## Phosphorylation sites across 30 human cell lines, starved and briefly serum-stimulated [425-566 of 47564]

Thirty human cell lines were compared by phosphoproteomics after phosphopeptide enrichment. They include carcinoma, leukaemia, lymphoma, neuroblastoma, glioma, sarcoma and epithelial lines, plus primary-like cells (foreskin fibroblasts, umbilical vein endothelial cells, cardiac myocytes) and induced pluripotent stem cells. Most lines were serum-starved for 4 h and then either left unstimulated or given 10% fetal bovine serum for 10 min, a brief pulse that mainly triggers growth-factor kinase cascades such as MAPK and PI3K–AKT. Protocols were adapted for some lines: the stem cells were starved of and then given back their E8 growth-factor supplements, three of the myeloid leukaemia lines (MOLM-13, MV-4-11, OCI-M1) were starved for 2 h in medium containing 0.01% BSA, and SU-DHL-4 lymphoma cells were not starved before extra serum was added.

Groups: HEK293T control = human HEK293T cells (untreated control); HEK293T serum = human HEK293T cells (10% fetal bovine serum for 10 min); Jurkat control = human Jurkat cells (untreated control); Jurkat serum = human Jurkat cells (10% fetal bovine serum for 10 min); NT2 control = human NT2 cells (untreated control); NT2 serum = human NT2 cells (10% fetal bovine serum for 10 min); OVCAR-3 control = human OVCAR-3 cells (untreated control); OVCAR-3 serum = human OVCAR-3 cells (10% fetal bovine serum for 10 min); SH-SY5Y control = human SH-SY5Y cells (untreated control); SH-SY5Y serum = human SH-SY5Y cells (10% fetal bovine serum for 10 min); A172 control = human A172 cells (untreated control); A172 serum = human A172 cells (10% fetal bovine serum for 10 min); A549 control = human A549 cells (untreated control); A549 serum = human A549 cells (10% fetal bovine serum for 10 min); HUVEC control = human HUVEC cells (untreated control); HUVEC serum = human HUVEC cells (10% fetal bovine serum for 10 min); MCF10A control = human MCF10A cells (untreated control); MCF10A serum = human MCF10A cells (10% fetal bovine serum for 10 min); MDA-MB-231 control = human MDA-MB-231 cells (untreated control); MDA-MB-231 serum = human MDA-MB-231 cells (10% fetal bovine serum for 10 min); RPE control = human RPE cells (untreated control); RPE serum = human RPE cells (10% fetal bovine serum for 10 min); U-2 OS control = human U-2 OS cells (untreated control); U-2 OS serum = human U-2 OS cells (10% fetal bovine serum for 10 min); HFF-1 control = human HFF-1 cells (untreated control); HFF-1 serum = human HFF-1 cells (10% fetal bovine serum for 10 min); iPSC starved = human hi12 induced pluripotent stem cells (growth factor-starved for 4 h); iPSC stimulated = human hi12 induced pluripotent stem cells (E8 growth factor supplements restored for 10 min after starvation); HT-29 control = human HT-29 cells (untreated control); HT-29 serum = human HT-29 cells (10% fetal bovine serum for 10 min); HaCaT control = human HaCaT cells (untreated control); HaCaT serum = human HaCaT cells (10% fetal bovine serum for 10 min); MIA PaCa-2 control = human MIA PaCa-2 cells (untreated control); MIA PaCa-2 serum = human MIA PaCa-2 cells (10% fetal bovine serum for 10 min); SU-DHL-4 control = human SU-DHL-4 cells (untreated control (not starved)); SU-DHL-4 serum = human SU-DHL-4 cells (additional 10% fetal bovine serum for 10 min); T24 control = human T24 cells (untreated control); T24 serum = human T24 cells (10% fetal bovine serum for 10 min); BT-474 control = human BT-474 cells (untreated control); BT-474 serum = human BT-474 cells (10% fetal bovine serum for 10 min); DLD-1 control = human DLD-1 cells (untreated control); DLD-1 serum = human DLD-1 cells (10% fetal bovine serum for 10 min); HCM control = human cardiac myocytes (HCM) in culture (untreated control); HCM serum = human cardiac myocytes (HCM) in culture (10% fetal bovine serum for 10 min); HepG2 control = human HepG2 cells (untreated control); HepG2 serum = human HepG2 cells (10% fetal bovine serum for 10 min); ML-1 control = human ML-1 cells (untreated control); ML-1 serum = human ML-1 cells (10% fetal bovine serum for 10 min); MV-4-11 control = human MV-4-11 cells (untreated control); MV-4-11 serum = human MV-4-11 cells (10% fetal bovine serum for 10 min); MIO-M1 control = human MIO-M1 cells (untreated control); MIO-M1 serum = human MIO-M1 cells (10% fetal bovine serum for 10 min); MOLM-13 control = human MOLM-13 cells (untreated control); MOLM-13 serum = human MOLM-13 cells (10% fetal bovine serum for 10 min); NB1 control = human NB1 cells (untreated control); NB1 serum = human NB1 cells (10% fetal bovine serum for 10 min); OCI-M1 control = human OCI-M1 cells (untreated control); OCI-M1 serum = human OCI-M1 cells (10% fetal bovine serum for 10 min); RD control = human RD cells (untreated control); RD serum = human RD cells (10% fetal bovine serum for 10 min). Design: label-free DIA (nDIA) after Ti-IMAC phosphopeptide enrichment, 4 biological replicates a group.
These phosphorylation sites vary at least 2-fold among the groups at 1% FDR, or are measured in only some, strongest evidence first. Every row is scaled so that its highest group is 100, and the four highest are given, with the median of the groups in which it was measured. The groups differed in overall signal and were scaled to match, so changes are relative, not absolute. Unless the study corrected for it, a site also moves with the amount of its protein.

Src substrate cortactin (CTTN S418) [Q14247]: HFF-1 serum (100), HCM serum (73), MCF10A serum (54), RPE serum (53), median of 60 (19); Sin3 histone deacetylase corepressor complex component SDS3 (SUDS3 S234) [Q9H7L9]: SH-SY5Y control (100), SH-SY5Y serum (97), NT2 control (93), SU-DHL-4 serum (75), median of 60 (51); Cdc42 effector protein 2 (CDC42EP2 S141) [O14613]: HFF-1 serum (100), HCM serum (57), HUVEC serum (38), HUVEC control (33), median of 52 (4); Nucleoporin NUP42 (NUP42 S106) [O15504]: Jurkat serum (100), Jurkat control (76), HEK293T serum (57), MOLM-13 serum (52), median of 60 (12); Vinexin (SORBS3 T106) [O60504]: HFF-1 control (100), HFF-1 serum (81), HepG2 serum (49), HCM control (45), median of 26 (3); Protein Niban 2 (NIBAN2 S665) [Q96TA1]: HFF-1 serum (100), HFF-1 control (84), RPE serum (78), MCF10A control (78), median of 60 (19); Phosphatidylinositol 3,4,5-trisphosphate 5-phosphatase 1 (INPP5D S243) [Q92835]: SU-DHL-4 control (100), SU-DHL-4 serum (84), OCI-M1 serum (80), OCI-M1 control (72), median of 18 (23); Transmembrane protein 17 (TMEM17 S182) [Q86X19]: HFF-1 serum (100), RPE serum (71), HFF-1 control (67), HCM serum (60), median of 48 (9); Protein phosphatase 1 regulatory subunit 12C (PPP1R12C S532) [Q9BZL4]: HFF-1 serum (100), ML-1 serum (79), HFF-1 control (75), HCM control (75), median of 44 (3); Signal-induced proliferation-associated 1-like protein 1 (SIPA1L1 S1433) [O43166]: HFF-1 control (100), HFF-1 serum (79), OVCAR-3 serum (67), DLD-1 control (63), median of 60 (21); Ras-associating and dilute domain-containing protein (RADIL S216) [Q96JH8]: NB1 control (100), SH-SY5Y control (84), NB1 serum (57), SH-SY5Y serum (44), median of 16 (10); Microtubule-actin cross-linking factor 1, isoforms 1/2/3/4/5 (MACF1 S3331) [Q9UPN3]: HUVEC control (100), HUVEC serum (88), RD control (39), RD serum (35), median of 44 (8); Pleckstrin homology domain-containing family G member 3 (PLEKHG3 S1081) [A1L390]: MCF10A serum (100), U-2 OS serum (57), U-2 OS control (35), MCF10A control (31), median of 56 (4); Beta/gamma crystallin domain-containing protein 1 (CRYBG1 S1133) [Q9Y4K1]: MCF10A serum (100), HaCaT serum (39), HCM serum (32), DLD-1 serum (28), median of 46 (1); Specifically androgen-regulated gene protein (SARG S560) [Q9BW04]: HaCaT control (100), HaCaT serum (71), HT-29 serum (47), MCF10A serum (46), median of 16 (11); SH2 domain-containing protein 4A (SH2D4A S315) [Q9H788]: HFF-1 serum (100), HCM serum (67), RPE serum (56), MIO-M1 serum (54), median of 44 (10); Retinoblastoma-associated protein (RB1 S811) [P06400]: Jurkat serum (100), Jurkat control (97), MOLM-13 control (81), MOLM-13 serum (80), median of 60 (14); Serine/threonine-protein kinase N1 (PKN1 T774) [Q16512]: MV-4-11 serum (100), MV-4-11 control (98), RPE control (98), MIO-M1 control (79), median of 50 (29); Epiplakin (EPPK1 S4109) [P58107]: HT-29 control (100), HT-29 serum (98), HaCaT control (92), HaCaT serum (73), median of 28 (4); Epiplakin (EPPK1 S3575) [P58107]: HT-29 control (100), HT-29 serum (98), HaCaT control (92), HaCaT serum (73), median of 28 (4); Epiplakin (EPPK1 S3044) [P58107]: HT-29 control (100), HT-29 serum (98), HaCaT control (92), HaCaT serum (73), median of 28 (4); Uncharacterized protein C11orf96 (C11orf96 S86) [Q7Z7L8]: SH-SY5Y serum (100), SH-SY5Y control (94), NB1 serum (34), NB1 control (32), median of 44 (2); Retinoic acid-induced protein 3 (GPRC5A S345) [Q8NFJ5]: MIA PaCa-2 control (100), A549 control (99), A549 serum (93), MIA PaCa-2 serum (87), median of 36 (21); Neuroblast differentiation-associated protein AHNAK (AHNAK T158) [Q09666]: HFF-1 serum (100), HFF-1 control (71), HCM serum (57), MIO-M1 serum (37), median of 46 (5); LIM and calponin homology domains-containing protein 1 (LIMCH1 S973) [Q9UPQ0]: NB1 control (100), NB1 serum (98), A549 control (66), SH-SY5Y serum (62), median of 48 (18); Protein AHNAK2 (AHNAK2 S4419) [Q8IVF2]: MCF10A serum (100), RPE serum (65), A172 serum (64), MCF10A control (60), median of 36 (9).
Clathrin light chain A (CLTA S105) [P09496]: MCF10A serum (100), MCF10A control (47), HCM serum (1), U-2 OS control (1), median of 58 (<1); LIM domain only protein 7 (LMO7 S300) [Q8WWI1]: HFF-1 control (100), MIO-M1 serum (68), HFF-1 serum (56), HCM control (47), median of 44 (4); Protein AHNAK2 (AHNAK2 S3408) [Q8IVF2]: A172 serum (100), HUVEC serum (81), MCF10A serum (76), A172 control (65), median of 42 (16); Neuroblast differentiation-associated protein AHNAK (AHNAK S93) [Q09666]: T24 control (100), MCF10A control (92), HaCaT control (89), HaCaT serum (77), median of 60 (17); Neuroblast differentiation-associated protein AHNAK (AHNAK S5448) [Q09666]: HFF-1 serum (100), HFF-1 control (56), HUVEC control (44), HUVEC serum (36), median of 60 (8); Neurofilament medium polypeptide (NEFM S736) [P07197]: NB1 control (100), NB1 serum (84), HEK293T serum (29), HEK293T control (27), median of 18 (7); Son of sevenless homolog 1 (SOS1 S1265) [Q07889]: HFF-1 control (100), HepG2 control (88), SH-SY5Y control (49), OCI-M1 serum (40), median of 56 (5); Insulin receptor substrate 1 (IRS1 S1142) [P35568]: HFF-1 serum (100), MIA PaCa-2 serum (100), MDA-MB-231 serum (94), MDA-MB-231 control (68), median of 46 (23); Rho GTPase-activating protein 23 (ARHGAP23 S361) [Q9P227]: HT-29 control (100), HFF-1 control (93), HT-29 serum (88), HFF-1 serum (60), median of 54 (11); Creatine kinase B-type (CKB S199) [P12277]: NB1 control (100), NB1 serum (94), RD serum (14), iPSC stimulated (11), median of 28 (2); Protein kinase C theta type (PRKCQ S685) [Q04759]: OCI-M1 serum (100), OCI-M1 control (90), U-2 OS serum (81), Jurkat control (76), median of 32 (22); Ankycorbin (RAI14 T297) [Q9P0K7]: HFF-1 serum (100), RPE serum (52), HCM serum (49), ML-1 serum (38), median of 50 (7); Transcription intermediary factor 1-alpha (TRIM24 S687) [O15164]: SH-SY5Y serum (100), NT2 serum (76), SH-SY5Y control (71), NT2 control (68), median of 38 (2); TP53-binding protein 1 (TP53BP1 S1094) [Q12888]: NT2 control (100), NB1 serum (91), HT-29 serum (91), HT-29 control (91), median of 60 (44); Tyrosine-protein phosphatase non-receptor type 7 (PTPN7 S44) [P35236]: OCI-M1 control (100), MOLM-13 serum (99), MOLM-13 control (93), OCI-M1 serum (91), median of 22 (16); Protocadherin-1 (PCDH1 S962) [Q08174]: MCF10A control (100), HaCaT control (99), HaCaT serum (88), MCF10A serum (85), median of 40 (3); Protocadherin-1 (PCDH1 S984) [Q08174]: MCF10A control (100), MCF10A serum (80), HUVEC serum (78), HUVEC control (68), median of 46 (3); Microspherule protein 1 (MCRS1 S282) [Q96EZ8]: Jurkat serum (100), U-2 OS serum (90), MOLM-13 serum (55), iPSC stimulated (55), median of 58 (16); Ribosomal protein S6 kinase alpha-1 (RPS6KA1 S369) [Q15418]: MCF10A serum (100), ML-1 serum (90), MDA-MB-231 control (52), HaCaT serum (49), median of 52 (6); Mortality factor 4-like protein 2 (MORF4L2 S71) [Q15014]: OVCAR-3 control (100), HEK293T control (82), T24 control (70), T24 serum (55), median of 34 (6); WD repeat-containing protein 62 (WDR62 S33) [O43379]: HT-29 serum (100), MDA-MB-231 control (98), SU-DHL-4 control (93), HT-29 control (80), median of 58 (26); Sprouty-related, EVH1 domain-containing protein 1 (SPRED1 S238) [Q7Z699]: MDA-MB-231 control (100), ML-1 serum (97), ML-1 control (94), MDA-MB-231 serum (71), median of 54 (9); Son of sevenless homolog 1 (SOS1 S1210) [Q07889]: OCI-M1 serum (100), OCI-M1 control (86), HCM control (52), HepG2 control (32), median of 60 (3); Nuclear receptor corepressor 2 (NCOR2 S1861) [Q9Y618]: MOLM-13 serum (100), T24 control (4), T24 serum (4), HT-29 serum (2), median of 46 (<1); DNA polymerase delta subunit 2 (POLD2 S112) [P49005]: A549 serum (100), A549 control (99), RD serum (61), U-2 OS control (35), median of 36 (4); Cdc42 effector protein 1 (CDC42EP1 S121) [Q00587]: RPE control (100), HFF-1 control (76), MIO-M1 control (65), RPE serum (58), median of 54 (18).
Rho family-interacting cell polarization regulator 1 (RIPOR1 S45) [Q6ZS17]: HUVEC control (100), HUVEC serum (94), T24 control (77), T24 serum (54), median of 30 (2); PDZ domain-containing protein 8 (PDZD8 S521) [Q8NEN9]: HaCaT control (100), HT-29 serum (72), HT-29 control (64), HaCaT serum (63), median of 30 (20); M-phase inducer phosphatase 2 (CDC25B S151) [P30305]: OVCAR-3 serum (100), OVCAR-3 control (86), T24 control (51), T24 serum (39), median of 48 (8); Neuroblast differentiation-associated protein AHNAK (AHNAK S5763) [Q09666]: HFF-1 serum (100), RPE serum (93), MDA-MB-231 serum (90), T24 serum (85), median of 60 (14); Proline and serine-rich protein 2 (PROSER2 S179) [Q86WR7]: MDA-MB-231 serum (100), HT-29 control (93), MDA-MB-231 control (92), HT-29 serum (86), median of 56 (26); Linker for activation of T-cells family member 2 (LAT2 S135) [Q9GZY6]: MOLM-13 serum (100), MOLM-13 control (92), SU-DHL-4 serum (80), MV-4-11 serum (53), median of 18 (2); LIM domain only protein 7 (LMO7 S805) [Q8WWI1]: HFF-1 serum (100), RPE serum (57), A172 serum (39), HFF-1 control (36), median of 52 (3); Ankyrin-2 (ANK2 S2834) [Q01484]: NB1 control (100), NB1 serum (84), OVCAR-3 serum (60), OVCAR-3 control (56), median of 28 (1); C-Jun-amino-terminal kinase-interacting protein 4 (SPAG9 T226) [O60271]: MIA PaCa-2 serum (100), MIA PaCa-2 control (79), SH-SY5Y control (27), T24 serum (24), median of 54 (3); Formin-binding protein 1 (FNBP1 S296) [Q96RU3]: Jurkat control (100), Jurkat serum (62), T24 control (51), T24 serum (45), median of 58 (13); Neuroblast differentiation-associated protein AHNAK (AHNAK T3716) [Q09666]: HUVEC serum (100), A172 serum (79), A172 control (47), HFF-1 serum (29), median of 58 (4); Nucleolin (NCL S580) [P19338]: HaCaT serum (100), MIA PaCa-2 serum (48), SU-DHL-4 control (41), SU-DHL-4 serum (40), median of 52 (1); Tight junction protein 2 (TJP2 S913) [Q9UDY2]: HaCaT control (100), HaCaT serum (79), MCF10A serum (78), MCF10A control (70), median of 60 (6); SWI/SNF-related matrix-associated actin-dependent regulator of chromatin subfamily D member 2 (SMARCD2 T217) [Q92925]: SU-DHL-4 control (100), SU-DHL-4 serum (96), HaCaT control (34), HaCaT serum (32), median of 40 (1); Protein Shroom2 (SHROOM2 S974) [Q13796]: NT2 control (100), NT2 serum (58), T24 control (36), T24 serum (34), median of 32 (8); ERBB receptor feedback inhibitor 1 (ERRFI1 S326) [Q9UJM3]: MIA PaCa-2 control (100), MIA PaCa-2 serum (100), HepG2 serum (39), HepG2 control (38), median of 44 (15); Leucine-rich repeat protein SHOC-2 (SHOC2 T71) [Q9UQ13]: HCM control (100), ML-1 serum (78), HCM serum (75), ML-1 control (74), median of 56 (13); Protein CBFA2T2 (CBFA2T2 S551) [O43439]: SH-SY5Y serum (100), SH-SY5Y control (98), NB1 control (47), NB1 serum (47), median of 54 (2); Actin-binding LIM protein 1 (ABLIM1 S677) [O14639]: U-2 OS control (100), HT-29 serum (73), HT-29 control (71), U-2 OS serum (65), median of 54 (21); Serine/threonine-protein kinase PRP4 homolog (PRP4K S580) [Q13523]: Jurkat control (100), Jurkat serum (81), MOLM-13 serum (59), HepG2 serum (58), median of 42 (10); LIM domain only protein 7 (LMO7 S706) [Q8WWI1]: HFF-1 control (100), HFF-1 serum (78), RPE control (58), RPE serum (54), median of 34 (7); Ribosomal protein S6 kinase delta-1 (RPS6KC1 S596) [Q96S38]: NB1 control (100), NB1 serum (78), A172 control (24), RD serum (11), median of 58 (2); Erbin (ERBIN T485) [Q96RT1]: HFF-1 serum (100), HFF-1 control (82), MIO-M1 serum (51), A172 serum (30), median of 60 (6); Drebrin (DBN1 S312) [Q16643]: iPSC starved (100), iPSC stimulated (99), NB1 serum (80), NB1 control (72), median of 58 (14); SH3 domain-containing kinase-binding protein 1 (SH3KBP1 S511) [Q96B97]: MDA-MB-231 serum (100), A172 serum (97), A172 control (72), MDA-MB-231 control (66), median of 54 (15); PDZ and LIM domain protein 5 (PDLIM5 T208) [Q96HC4]: HCM control (100), HCM serum (57), HUVEC control (20), ML-1 control (20), median of 36 (5).
Nucleolin (NCL T76) [P19338]: HaCaT control (100), HaCaT serum (77), MIA PaCa-2 serum (42), NT2 serum (37), median of 60 (5); Protein AHNAK2 (AHNAK2 S693) [Q8IVF2]: HCM control (100), HCM serum (60), HFF-1 control (48), HaCaT control (48), median of 44 (2); Protein AHNAK2 (AHNAK2 S3656) [Q8IVF2]: HCM control (100), HCM serum (60), HFF-1 control (48), HaCaT control (48), median of 44 (2); Myosin-10 (MYH10 S1939) [P35580]: HCM serum (100), HCM control (61), HFF-1 serum (29), HEK293T control (24), median of 46 (10); Signal-induced proliferation-associated 1-like protein 1 (SIPA1L1 S162) [O43166]: HFF-1 control (100), OVCAR-3 control (74), DLD-1 control (62), HCM control (61), median of 58 (18); Leucine-rich PPR motif-containing protein, mitochondrial (LRPPRC S54) [P42704]: MOLM-13 serum (100), MOLM-13 control (96), OCI-M1 serum (77), OCI-M1 control (74), median of 32 (6); Rho GTPase-activating protein 45 (ARHGAP45 S592) [Q92619]: MV-4-11 serum (100), MOLM-13 serum (97), MOLM-13 control (90), Jurkat control (89), median of 30 (2); Extended synaptotagmin-2 (ESYT2 S691) [A0FGR8]: MV-4-11 control (100), MV-4-11 serum (100), MCF10A control (99), MIO-M1 serum (94), median of 60 (23); Synaptopodin-2 (SYNPO2 S902) [Q9UMS6]: HFF-1 control (100), HFF-1 serum (96), SH-SY5Y control (58), SH-SY5Y serum (53), median of 28 (6); G patch domain-containing protein 8 (GPATCH8 T293) [Q9UKJ3]: ML-1 serum (100), RPE serum (89), HFF-1 serum (51), DLD-1 serum (51), median of 52 (17); Microtubule cross-linking factor 2 (MTCL2 S1541) [O94964]: T24 control (100), HaCaT control (96), T24 serum (73), HaCaT serum (62), median of 42 (<1); Keratin, type I cytoskeletal 18 (KRT18 S18) [P05783]: HT-29 serum (100), HT-29 control (96), A549 control (82), OVCAR-3 control (74), median of 32 (18); Band 4.1-like protein 1 (EPB41L1 T686) [Q9H4G0]: HaCaT control (100), HaCaT serum (58), RPE control (28), HFF-1 control (18), median of 48 (5); ATR-interacting protein (ATRIP S518) [Q8WXE1]: SU-DHL-4 serum (100), MIO-M1 serum (77), MDA-MB-231 serum (55), OVCAR-3 serum (55), median of 58 (16); High affinity cAMP-specific and IBMX-insensitive 3',5'-cyclic phosphodiesterase 8A (PDE8A S20) [O60658]: NT2 serum (100), NT2 control (83), HT-29 control (33), A549 control (31), median of 28 (4); Neuroblast differentiation-associated protein AHNAK (AHNAK S5830) [Q09666]: HFF-1 control (100), HFF-1 serum (87), MIO-M1 serum (70), HCM control (54), median of 58 (11); Protein Niban 2 (NIBAN2 S692) [Q96TA1]: HFF-1 serum (100), RPE serum (59), HCM serum (50), T24 serum (41), median of 60 (13); Caskin-1 (CASKIN1 S787) [Q8WXD9]: NB1 serum (100), NB1 control (91), HEK293T control (34), HepG2 serum (32), median of 36 (9); Dedicator of cytokinesis protein 6 (DOCK6 S1230) [Q96HP0]: HUVEC serum (100), HUVEC control (75), MV-4-11 control (55), MV-4-11 serum (45), median of 58 (9); Trafficking kinesin-binding protein 1 (TRAK1 S719) [Q9UPV9]: HepG2 control (100), HepG2 serum (100), HCM control (97), HCM serum (77), median of 50 (19); Zinc finger E-box-binding homeobox 2 (ZEB2 S647) [O60315]: MV-4-11 serum (100), MV-4-11 control (99), OCI-M1 serum (90), MOLM-13 serum (77), median of 28 (12); Protein kinase C theta type (PRKCQ S676) [Q04759]: OCI-M1 serum (100), OCI-M1 control (91), Jurkat control (45), iPSC stimulated (45), median of 36 (15); Transcription factor 4 (TCF4 S66) [P15884]: SH-SY5Y control (100), SH-SY5Y serum (81), iPSC starved (25), OCI-M1 serum (22), median of 42 (3); ATP-binding cassette sub-family F member 1 (ABCF1 S22) [Q8NE71]: iPSC stimulated (100), U-2 OS serum (99), OCI-M1 serum (86), OCI-M1 control (73), median of 56 (20); Microtubule-associated protein 1B (MAP1B S1915) [P46821]: A172 serum (100), A172 control (96), NB1 serum (74), NB1 control (68), median of 44 (30); Alpha-crystallin B chain (CRYAB S59) [P02511]: MIO-M1 serum (100), MIO-M1 control (64), HCM serum (35), OVCAR-3 serum (15), median of 18 (4).
Capping protein-inhibiting regulator of actin dynamics (CRACD S1042) [Q6ZU35]: NB1 serum (100), NB1 control (96), SH-SY5Y control (53), SH-SY5Y serum (52), median of 42 (3); Dual specificity mitogen-activated protein kinase kinase 2 (MAP2K2 S23) [P36507]: MIA PaCa-2 serum (100), MIA PaCa-2 control (87), HUVEC control (41), HUVEC serum (35), median of 60 (11); Rapamycin-insensitive companion of mTOR (RICTOR S1284) [Q6R327]: HCM serum (100), HFF-1 serum (81), A549 serum (73), RPE serum (67), median of 58 (7); Solute carrier family 38 member 10 (SLC38A10 T772) [Q9HBR0]: HFF-1 control (100), HFF-1 serum (90), HCM control (50), HCM serum (43), median of 12 (<1); Protein piccolo (PCLO S906) [Q9Y6V0]: ML-1 serum (100), ML-1 control (92), NB1 serum (84), NB1 control (60), median of 28 (5); Microtubule-associated protein tau (MAPT T498) [P10636]: NB1 control (100), NB1 serum (98), BT-474 serum (17), BT-474 control (16), median of 46 (<1); Leukosialin (SPN S355) [P16150]: MOLM-13 serum (100), MV-4-11 control (99), MOLM-13 control (98), MV-4-11 serum (98), median of 32 (1); Tyrosine-protein kinase Lyn (LYN S13) [P07948]: SU-DHL-4 serum (100), SU-DHL-4 control (81), SH-SY5Y control (26), NT2 control (20), median of 38 (3); Tyrosine-protein kinase BAZ1B (BAZ1B S1468) [Q9UIG0]: SU-DHL-4 serum (100), Jurkat control (83), MIA PaCa-2 control (79), MIA PaCa-2 serum (71), median of 58 (3); Stathmin (STMN1 S31) [P16949]: SU-DHL-4 control (100), SU-DHL-4 serum (73), MIO-M1 serum (39), U-2 OS serum (16), median of 60 (3); Serine/threonine-protein kinase PAK 1 (PAK1 T230) [Q13153]: NT2 control (100), NT2 serum (89), DLD-1 serum (49), iPSC starved (48), median of 58 (11); Cyclin-Y (CCNY S25) [Q8ND76]: RPE serum (100), HCM serum (83), HFF-1 serum (55), HCM control (52), median of 60 (9); Serine/threonine-protein kinase DCLK1 (DCLK1 S337) [O15075]: HCM serum (100), HCM control (69), NT2 control (42), NT2 serum (38), median of 34 (4); Microtubule-associated tumor suppressor 1 (MTUS1 S399) [Q9ULD2]: A549 control (100), A549 serum (99), DLD-1 serum (27), DLD-1 control (26), median of 30 (2); Pleckstrin homology domain-containing family A member 5 (PLEKHA5 T868) [Q9HAU0]: NT2 control (100), RPE control (45), MCF10A control (44), NT2 serum (44), median of 42 (7); Runt-related transcription factor 1 (RUNX1 S212) [Q01196]: MV-4-11 serum (100), MV-4-11 control (97), MOLM-13 control (81), SU-DHL-4 control (79), median of 50 (15); Stromal interaction molecule 1 (STIM1 S257) [Q13586]: Jurkat control (100), Jurkat serum (69), SU-DHL-4 serum (34), SU-DHL-4 control (34), median of 58 (8); Eukaryotic translation initiation factor 3 subunit A (EIF3A S1336) [Q14152]: NB1 serum (100), A549 serum (90), NB1 control (80), SH-SY5Y serum (73), median of 42 (2); Myristoylated alanine-rich C-kinase substrate (MARCKS S170) [P29966]: HFF-1 serum (100), HFF-1 control (77), RPE serum (71), HUVEC serum (61), median of 58 (13); Ras-associated and pleckstrin homology domains-containing protein 1 (RAPH1 S856) [Q70E73]: ML-1 serum (100), RD serum (63), HCM serum (55), MIO-M1 serum (51), median of 46 (4); Plasma membrane ascorbate-dependent reductase CYBRD1 (CYBRD1 S260) [Q53TN4]: HCM serum (100), HCM control (91), RPE control (51), RPE serum (46), median of 36 (4); Tensin-1 (TNS1 T985) [Q9HBL0]: HFF-1 serum (100), HFF-1 control (96), RPE control (84), HUVEC serum (82), median of 42 (11); Ankyrin-3 (ANK3 S623) [Q12955]: HCM control (100), HCM serum (91), A172 serum (19), A172 control (18), median of 46 (3); Interferon regulatory factor 2-binding protein 2 (IRF2BP2 S71) [Q7Z5L9]: MV-4-11 serum (100), MOLM-13 control (90), MV-4-11 control (84), MOLM-13 serum (76), median of 30 (14); A-kinase anchor protein 12 (AKAP12 T1116) [Q02952]: HCM serum (100), HCM control (90), HFF-1 control (59), HFF-1 serum (56), median of 40 (16); Rho guanine nucleotide exchange factor 7 (ARHGEF7 S694) [Q14155]: SU-DHL-4 serum (100), SU-DHL-4 control (70), HT-29 serum (50), T24 serum (49), median of 44 (<1).
GRB2-associated-binding protein 1 (GAB1 Y659) [Q13480]: MCF10A serum (100), MCF10A control (39), OVCAR-3 serum (24), U-2 OS serum (20), median of 50 (2); Protein 4.1 (EPB41 S521) [P11171]: ML-1 serum (100), ML-1 control (81), T24 serum (81), NT2 control (44), median of 36 (6); Growth factor receptor-bound protein 7 (GRB7 S411) [Q14451]: BT-474 serum (100), BT-474 control (88), HepG2 serum (22), HT-29 serum (18), median of 28 (7); Coiled-coil domain-containing protein 82 (CCDC82 S154) [Q8N4S0]: T24 serum (100), SH-SY5Y control (71), SU-DHL-4 serum (62), HaCaT control (60), median of 54 (2); Actin filament-associated protein 1-like 2 (AFAP1L2 S484) [Q8N4X5]: HaCaT serum (100), ML-1 serum (87), ML-1 control (71), MDA-MB-231 serum (52), median of 22 (3); Sex comb on midleg-like protein 2 (SCML2 S499) [Q9UQR0]: HEK293T control (100), Jurkat control (92), HEK293T serum (85), Jurkat serum (84), median of 58 (23); Fatty acid synthase (FASN S1727) [P49327]: MCF10A control (100), MCF10A serum (74), HepG2 control (73), HepG2 serum (69), median of 52 (6); Arf-GAP with Rho-GAP domain, ANK repeat and PH domain-containing protein 1 (ARAP1 S428) [Q96P48]: HepG2 serum (100), SU-DHL-4 control (45), SU-DHL-4 serum (40), MV-4-11 serum (31), median of 40 (14); Nestin (NES S790) [P48681]: HFF-1 serum (100), HUVEC serum (82), HFF-1 control (68), RD serum (66), median of 34 (22); Signal recognition particle subunit SRP72 (SRP72 T633) [O76094]: RPE serum (100), HT-29 control (73), RPE control (49), HT-29 serum (47), median of 34 (13); Interferon regulatory factor 2-binding protein 2 (IRF2BP2 S406) [Q7Z5L9]: HepG2 control (100), HepG2 serum (98), MV-4-11 serum (90), MV-4-11 control (87), median of 60 (30); Capping protein, Arp2/3 and myosin-I linker protein 2 (CARMIL2 S1268) [Q6F5E8]: NB1 serum (100), NB1 control (94), A172 serum (34), A172 control (31), median of 40 (7).